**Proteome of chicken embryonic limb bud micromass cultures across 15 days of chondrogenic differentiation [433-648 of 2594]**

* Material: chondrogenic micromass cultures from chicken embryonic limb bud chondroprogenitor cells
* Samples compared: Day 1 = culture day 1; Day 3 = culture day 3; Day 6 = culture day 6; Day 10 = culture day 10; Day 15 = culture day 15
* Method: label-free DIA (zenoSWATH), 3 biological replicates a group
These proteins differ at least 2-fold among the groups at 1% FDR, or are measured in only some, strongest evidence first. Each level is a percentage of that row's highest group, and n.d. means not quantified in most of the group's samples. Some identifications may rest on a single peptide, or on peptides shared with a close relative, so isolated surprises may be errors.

gene_name	protein_id	name	Day 1	Day 3	Day 6	Day 10	Day 15
RBM14	A0A1D5PHL1	Uncharacterized protein	100	32	25	30	33
SERPINI1	A0A5H1ZRK4	Neuroserpin	100	84	47	23	24
Q9YGP0	Q9YGP0	Clusterin	n.d.	n.d.	10	97	100
PXDN	F1NN41	Peroxidase	75	100	86	45	28
GLO1	A0A1L1RZK1	Lactoylglutathione lyase	28	65	80	80	100
CD47	Q5ZL65	Integrin-associated protein	20	34	55	72	100
RANGAP1	Q5ZJD2	RanGAP1_C domain-containing protein	100	22	18	25	19
UBQLN1	A0A3Q2TSJ2	Ubiquitin-like domain-containing protein	25	35	38	64	100
VIM	F1NJ08	Vimentin	29	24	37	55	100
ENTPD5	A0A1I7Q412	Ectonucleoside triphosphate diphosphohydrolase 5	22	30	65	100	92
ATPIF1	A0A1D5PBD2	Uncharacterized protein	100	55	22	71	72
IGF2BP2	A0A1D5PTM1	Uncharacterized protein	100	32	17	22	17
CCDC134	E1BVM7	Uncharacterized protein	100	20	17	23	32
PBRM1	A0A1D5NTL9	Protein polybromo-1	100	73	47	33	29
IQGAP2	A0A1D5PIZ8	Uncharacterized protein	28	60	60	77	100
CKAP4	F1P360	Uncharacterized protein	88	21	31	100	92
KDELC1	E1BSM9	CAP10 domain-containing protein	31	53	89	100	100
CNPY2	A0A1D5P8F9	Saposin B-type domain-containing protein	28	51	75	94	100
ADH1C	A0A1D5PN19	PKS_ER domain-containing protein	n.d.	22	55	71	100
SAFB	H9L022	Uncharacterized protein	100	23	30	17	20
SEC61A2	A0A1D5NXC6	Plug_translocon domain-containing protein	28	66	100	93	94
H1-10	A0A1D5PKI0	H1.10 linker histone	100	81	53	32	25
CAB39L	A0A1L1RL30	Uncharacterized protein	21	50	74	100	78
CHID1	F1NER5	Glyco_18 domain-containing protein	19	42	87	89	100
CDK2	A2IAR9	Cyclin dependent kinase 2	100	70	33	19	23
LOC107049501	A0A3Q2UPE8	15 kDa phosphoprotein enriched in astrocytes	20	29	20	58	100
CHCHD3	A0A1L1RNV8	Uncharacterized protein	100	60	21	68	89
FSCN1	D5LPR1	Fascin	70	100	95	51	35
LOC107053353	A0A3Q2UDS6	Uncharacterized protein	17	28	55	89	100
A0A3Q3AG75	A0A3Q3AG75	Glycine hydroxymethyltransferase	29	55	79	70	100
CTNND1	A0A3Q2UEG2	Uncharacterized protein	100	49	21	36	37
NPC2	Q5ZJS7	Epididymal secretory protein E1	25	19	74	65	100
AKAP12	A0A1D5NTE0	Uncharacterized protein	100	49	28	15	n.d.
CTBP2	A0A3Q2U0V6	Uncharacterized protein	100	79	54	38	26
YIPF1	E1C1H6	Protein YIPF	22	40	50	85	100
RAD21	A0A1D5PM87	Uncharacterized protein	100	35	38	22	26
VDAC2	F6T197	Voltage-dependent anion-selective channel protein 2	32	44	62	74	100
MAN2B2	F1NQF6	Alpha-mannosidase	18	54	78	80	100
SMARCA5	A0A3S5ZP89	Uncharacterized protein	100	62	37	36	27
KDELR3	A0A1D5PHX5	ER lumen protein-retaining receptor	12	43	86	100	100
PLBD1	A0A1D5P1C6	Phospholipase B-like	22	35	81	65	100
RCJMB04_14a17	Q5ZK02	GM2 ganglioside activator	20	34	76	60	100
CDV3	A0A1D5Q006	Protein CDV3 homolog	100	26	19	36	50
DNAJC3	F1P053	DnaJ homolog subfamily C member 3	30	38	59	100	94
BAZ1B	A0A1D5PA75	Uncharacterized protein	100	51	32	23	25
PLS3	Q5ZI39	Uncharacterized protein	26	28	57	47	100
GALE	F1NWD1	UDP-glucose 4-epimerase	25	28	45	100	83
MFGE8	E1C0K5	Uncharacterized protein	24	25	40	100	42
ANXA8L1	E1C8K3	Annexin	22	32	88	100	88
FH	Q5ZLD1	Fumarate hydratase, mitochondrial	100	21	25	34	33
GALM	F1NZC0	Aldose 1-epimerase	31	50	98	73	100
NAP1L1	E1BZS2	Uncharacterized protein	100	23	56	24	28
PDLIM4	A0A452J835	PDZ and LIM domain protein 4	100	26	14	n.d.	n.d.
KHDRBS1	A0A1D5PBZ2	KH domain-containing protein	100	20	28	18	16
LIMS1	A0A1D5P599	LIM domain-containing protein	30	76	100	90	68
HPCA	F1NJU0	Uncharacterized protein	22	43	86	87	100
PIP4K2A	A0A1D5PV96	PIPK domain-containing protein	100	21	25	21	22
TLR2B	F1NUH0	TIR domain-containing protein	n.d.	59	13	100	n.d.
SMARCA2	A0A1D5PC01	Uncharacterized protein	100	88	61	33	27
RCJMB04_13l7	Q5ZK20	Protein disulfide-isomerase A4	31	42	77	100	86
CLTA	Q5ZHR7	Clathrin light chain	100	28	16	34	55
CYB5R1	A0A1L1RZM9	NADH-cytochrome b5 reductase	32	52	71	70	100
UBAP2L	H9L3J8	UBA domain-containing protein	100	8	12	9	11
IQGAP3	A0A1D5PIZ8	Uncharacterized protein	31	57	63	83	100
SEC61B	F1NWX7	Protein transport protein Sec61 subunit beta	100	41	22	65	53
CTSK	A0A1D5P0X4	Cathepsin K	22	37	100	74	37
DHDH	A0A1D5PTB3	GFO_IDH_MocA domain-containing protein	24	53	100	84	81
RCJMB04_3f15	Q5ZM28	EF-hand domain-containing protein	32	47	54	71	100
MAOA	A0A1D5PJL3	Amino_oxidase domain-containing protein	8	29	100	42	63
EIF5	Q5ZIE0	Eukaryotic translation initiation factor 5	100	31	25	55	68
PRDX3	A0A1D5PBY3	Thioredoxin domain-containing protein	29	51	68	75	100
RCJMB04_28i17	Q5ZIB1	Lysosomal acid phosphatase	14	25	61	51	100
PDCD6IP	A0A1D5PLK6	BRO1 domain-containing protein	100	30	59	67	85
MAB21L2	Q8AY66	Truncated MAB21L2	100	48	22	5	n.d.
VSIG10L	A0A1L1RZC3	Ig-like domain-containing protein	n.d.	14	28	52	100
SRSF5A	A0A1D5P407	Serine/arginine-rich splicing factor 5a	100	70	30	68	60
HSP90AB1	A0A1D5PHC5	Heat shock cognate protein HSP 90-beta	100	77	54	38	30
TKTL1	A0A1D5NWL4	Transket_pyr domain-containing protein	30	58	59	73	100
UTP11	E1BU24	U3 small nucleolar RNA-associated protein 11	100	45	19	29	42
NUCB2	F1NGB1	Uncharacterized protein	29	45	61	79	100
MYH9	A0A1D5PM19	Myosin-9	32	46	56	71	100
WFS1	F1NQG0	Uncharacterized protein	30	51	74	93	100
STX7	Q5ZMP2	t-SNARE coiled-coil homology domain-containing protein	52	34	24	59	100
TPM1	A0A1D5NT47	Uncharacterized protein	33	51	68	69	100
PICALM	A0A1D5PFT8	ENTH domain-containing protein	28	68	100	87	89
C1H21ORF59	Q5ZIK5	C21orf59 homolog	29	100	13	49	n.d.
MINPP1	A0A1C7CYU2	2,3-bisphosphoglycerate 3-phosphatase	39	57	20	72	100
C19orf70	A0A3Q2U8C2	MICOS complex subunit MIC13	100	n.d.	21	17	17
ARPC3	E1C8Y3	Actin-related protein 2/3 complex subunit 3	33	56	67	75	100
LSP1P1	A0A3Q2UDX1	Uncharacterized protein	100	13	14	19	22
ALG12	F1P077	Mannosyltransferase	30	47	68	100	89
A0A1D5P1A5	A0A1D5P1A5	Collagen triple helix repeat containing 1	18	80	100	73	27
DDI2	A0A1D5NXK6	Uncharacterized protein	100	15	59	28	28
RRAD	F1NW22	Uncharacterized protein	n.d.	13	67	87	100
SOX8	F1P1Z5	Transcription factor SOX-8	45	100	39	35	16
HSPG	Q6KDZ1	Basement membrane-specific heparan sulfate proteoglycan core protein	100	26	31	58	37
MNSOD	Q9DDJ1	Superoxide dismutase	31	57	83	78	100
GAS2	F1NSM4	Uncharacterized protein	100	69	52	20	n.d.
RAB10	A0A1D5PE33	Uncharacterized protein	33	60	60	87	100
P3H4	R4GH52	Uncharacterized protein	25	52	72	100	94
IDI2	F1NZX3	Isopentenyl-diphosphate Delta-isomerase	51	100	46	30	25
SEC61G	A0A1D5PG13	Protein transport protein Sec61 subunit gamma	49	51	22	93	100
GPX1	R4GH86	Glutathione peroxidase	80	27	100	44	55
SMARCD1	A0A1D5PSH3	SWIB domain-containing protein	100	70	49	23	21
BAG3	F1NY41	Uncharacterized protein	39	17	17	60	100
COL5A1	A0A1D5PE74	Fibrillar collagen NC1 domain-containing protein	26	72	100	64	40
SASS6	F1P1V3	Spindle assembly abnormal protein 6 homolog	12	100	30	73	38
ERP29	F1NRM8	Endoplasmic reticulum resident protein 29	33	52	83	100	89
SMARCD2	A0A1D5PGF8	SWIB domain-containing protein	100	24	19	12	n.d.
ENPP3	A0A1D5PXN3	Uncharacterized protein	26	41	100	86	84
TUBB2A	F1NMU4	Tubulin beta chain	100	49	42	36	24
SRSF3	E1C8Y9	RRM domain-containing protein	100	44	47	36	28
LYPLA2	A0A3Q3ALF0	Abhydrolase_2 domain-containing protein	75	26	100	34	38
MAN2C1	F1NLJ7	Alpha-mannosidase	28	58	100	67	71
VAT1	A0A3Q2UAT9	PKS_ER domain-containing protein	33	96	100	69	64
RRS1	A0A1D5P6R9	Ribosome biogenesis regulatory protein	100	24	n.d.	26	38
ARL8B	F1P0Z7	Uncharacterized protein	30	49	53	62	100
MYDGF	Q5ZMF4	Uncharacterized protein	24	44	68	98	100
INPP1	A0A3Q2UIP8	Uncharacterized protein	27	49	88	93	100
NDUFS6	E1BQN0	zf-CHCC domain-containing protein	100	15	9	10	n.d.
RAB43	F1P1G4	Uncharacterized protein	29	51	58	98	100
CAST	B6V3I0	Calpain inhibitor	98	16	38	59	100
TMED2	Q5ZKB0	GOLD domain-containing protein	35	37	64	87	100
SOD2	F1NT19	Superoxide dismutase	33	54	83	85	100
RPS10	E1C4N0	S10_plectin domain-containing protein	100	53	27	61	65
ATRX	A0A1D5PZA1	ATP-dependent helicase ATRX	100	81	51	35	30
ENO2	A0A1L1RRN7	2-phospho-D-glycerate hydro-lyase	27	86	77	98	100
KYAT3	A0A3Q2UEX2	Cysteine-S-conjugate beta-lyase 2	29	62	100	93	82
IQGAP2	E1C2F9	Uncharacterized protein	27	49	56	79	100
A0A3Q2UD05	A0A3Q2UD05	DNA-directed RNA polymerase	100	73	56	38	26
PPM1G	A0A3Q2UCN9	PPM-type phosphatase domain-containing protein	100	70	22	49	36
FUBP3	Q5ZM76	Uncharacterized protein	100	40	28	42	32
ARPC5	Q5ZMV5	Actin-related protein 2/3 complex subunit 5	35	43	69	71	100
PEPD	B1PMA7	AMP_N domain-containing protein	33	73	100	42	65
NMI	A0A1L1RUW5	Uncharacterized protein	26	70	98	83	100
SGCD	E1C6L7	Uncharacterized protein	25	33	60	98	100
CTSZ	A0A1D5PFA7	Cathepsin X	30	39	58	84	100
ANXA11	A0A1D5PN32	Annexin	28	38	62	100	91
GARS	Q5ZHR4	Diadenosine tetraphosphate synthetase	49	32	79	65	100
C1H11ORF54	F1NY09	DUF1907 domain-containing protein	30	78	100	70	67
SOAT1	A0A1D6UPR6	O-acyltransferase	26	54	45	100	57
P37NB	Q9DEQ5	p37NB protein	17	21	100	70	55
NUBP1	E1C129	Cytosolic Fe-S cluster assembly factor NUBP1	100	15	17	23	n.d.
SMN	Q98SU9	Survival motor neuron protein	100	63	26	75	72
LUZP1	R4GHN9	Uncharacterized protein	100	39	20	52	65
FAM114A1	A0A3Q2UE77	Uncharacterized protein	100	25	66	90	78
OGT	A0A1D5P0Y1	O-GlcNAc transferase subunit p110	100	46	41	27	23
SFN	R4GF89	14_3_3 domain-containing protein	17	25	18	100	22
NFIA	A0A1D5P086	Nuclear factor 1	17	74	85	89	100
PHB	A0A452J889	Prohibitin	100	31	33	32	38
CAPZA2	A0M8U0	F-actin-capping protein subunit alpha	100	18	65	30	36
HK1	Q8AYP8	Hexokinase	34	56	65	70	100
cRhoA	O93467	GTP-binding protein	21	47	68	68	100
HSP90B1	A0A1D5PPN9	Endoplasmin	38	40	67	100	81
FERMT2	A0A1D5PU09	PH domain-containing protein	34	73	93	100	82
GOLGA3	A0A3Q2U9M9	Uncharacterized protein	29	48	68	99	100
FNDC3B	E1BW51	Uncharacterized protein	20	41	83	100	86
NOC4L	F1P3D2	Nucleolar complex protein 4 homolog	100	50	38	25	29
NFATC1	A0A1D5P8S9	RHD domain-containing protein	23	87	100	51	49
WDR1	F1NRI3	WD repeat-containing protein 1	35	52	66	67	100
SPAST	A0A1L1RP85	Spastin	70	50	24	94	100
LOC424401	A0A3Q3AHU9	14 kDa phosphohistidine phosphatase	33	81	100	96	87
SWAP70	F1N8E4	Switch-associated protein 70	30	65	70	100	82
SMARCA1	A0A3S5ZP89	Uncharacterized protein	100	78	56	41	32
UHRF1	A0A1D5PAC4	RING-type E3 ubiquitin transferase	100	74	26	25	17
PDIA6	F1NK96	Protein disulfide-isomerase A6	34	48	67	100	92
RAB1B	A0A1D5PE33	Uncharacterized protein	36	57	82	98	100
NONO	A0A1D5P8I3	Uncharacterized protein	100	54	36	39	31
ELMO2	A0A3Q2UB91	ELMO domain-containing protein	90	100	69	38	22
BID	A0A140T8G9	BH3-interacting domain death agonist	100	31	16	18	14
ADD3	F1NEA1	Aldolase_II domain-containing protein	100	89	54	17	19
LUC7L3	A0A1D5P7P5	Uncharacterized protein	100	59	17	51	37
EBNA1BP2	E1BSA2	Uncharacterized protein	100	58	28	44	64
TSPAN3	E1C6E5	Tetraspanin	31	47	84	100	95
TIE1	F1NGV4	Receptor protein-tyrosine kinase	100	n.d.	14	n.d.	14
RSL1D1	A0A1D5NWM7	Uncharacterized protein	100	55	30	40	45
A0A3Q2UPU0	A0A3Q2UPU0	Uncharacterized protein	100	20	15	26	n.d.
NMT2	E1BTJ1	Glycylpeptide N-tetradecanoyltransferase	30	57	76	84	100
GMPPA	F1NYN9	NTP_transferase domain-containing protein	27	62	89	100	80
TNNT2	E1C670	Troponin T, cardiac muscle isoforms	39	100	17	n.d.	n.d.
CLIC2	Q5ZKI1	Chloride intracellular channel protein	73	15	30	97	100
CAMK2B	A0A1D5NYA6	Calcium/calmodulin-dependent protein kinase	17	40	100	80	67
SNW1	F1NNJ3	SNW domain-containing protein 1	100	67	28	66	85
A0A3Q2UH30	A0A3Q2UH30	CAAT box DNA-binding protein subunit B	100	30	17	24	22
UNC45B	F1NVB3	Protein unc-45 homolog B	35	100	24	19	n.d.
DECR1	A0A1D5PD86	Uncharacterized protein	33	58	59	73	100
NOLC1	A0A1D5PUU2	LisH domain-containing protein	100	44	20	34	43
TRAF3	A0A3Q3AAA5	TNF receptor-associated factor	n.d.	17	43	52	100
SMARCC1	A0A1D5P9D7	Uncharacterized protein	100	71	48	37	32
NTPCR	Q5ZLG5	Nucleoside-triphosphatase	81	74	25	100	57
CUTC	Q5ZKA1	Copper homeostasis protein cutC homolog	25	48	77	84	100
UAP1L1	A0A1D5P7D1	Uncharacterized protein	31	71	88	99	100
SLC35E3	F1NGX8	TPT domain-containing protein	21	40	74	93	100
YWHAG	Q5ZKJ2	14-3-3 protein zeta	24	62	65	70	100
CSRP2	A0A1D5NYM7	Cysteine and glycine-rich protein 2	26	47	97	59	100
E1BYL1	E1BYL1	Uncharacterized protein	55	22	18	77	100
MAT2A	A0A3Q2U3Q5	Methionine adenosyltransferase	100	63	53	36	30
ASL2	A0A1L1RIY4	Argininosuccinate lyase	21	31	56	100	48
COL4A3BP	A0A1D5P5T9	Ceramide transfer protein	24	53	66	67	100
GPC1	F1P150	Glypican-1	100	35	35	20	n.d.
NCBP2	A0A1D5NX82	Nuclear cap-binding protein subunit 2	100	65	25	50	58
GYG1	A0A1D5PAA8	Uncharacterized protein	25	55	79	81	100
FUCA2	E1BS94	Alpha-L-fucosidase	28	37	58	68	100
vinculin	Q6LDD0	Metavinculin	34	57	75	74	100
TMX4	R4GFY2	Thioredoxin domain-containing protein	31	40	44	69	100
FAM103A1	E1C6C2	Family with sequence similarity 103 member A1	100	55	16	34	40
RBM15	A0A3Q2TXC1	Uncharacterized protein	100	55	36	34	26
XPO4	F1P157	Exportin-4	100	49	38	35	22
DNAJC9	E1C8S9	J domain-containing protein	100	53	36	26	26
DNMT1	A0A1D5PU01	DNA (cytosine-5)-methyltransferase	100	99	48	27	n.d.
AIFM2	E1BR24	Pyr_redox_2 domain-containing protein	24	28	35	81	100
B3GLCT	F1P3A0	Uncharacterized protein	28	56	100	88	58
RCJMB04_30e16	Q5F374	Niban 1/2/3 domain-containing protein	25	55	100	88	65
ECI1	A0A1D5P3S9	Uncharacterized protein	34	58	61	83	100
DDX21	E1BW15	RNA helicase	100	42	32	37	37
PBK	F1NGQ3	Protein kinase domain-containing protein	100	57	18	24	n.d.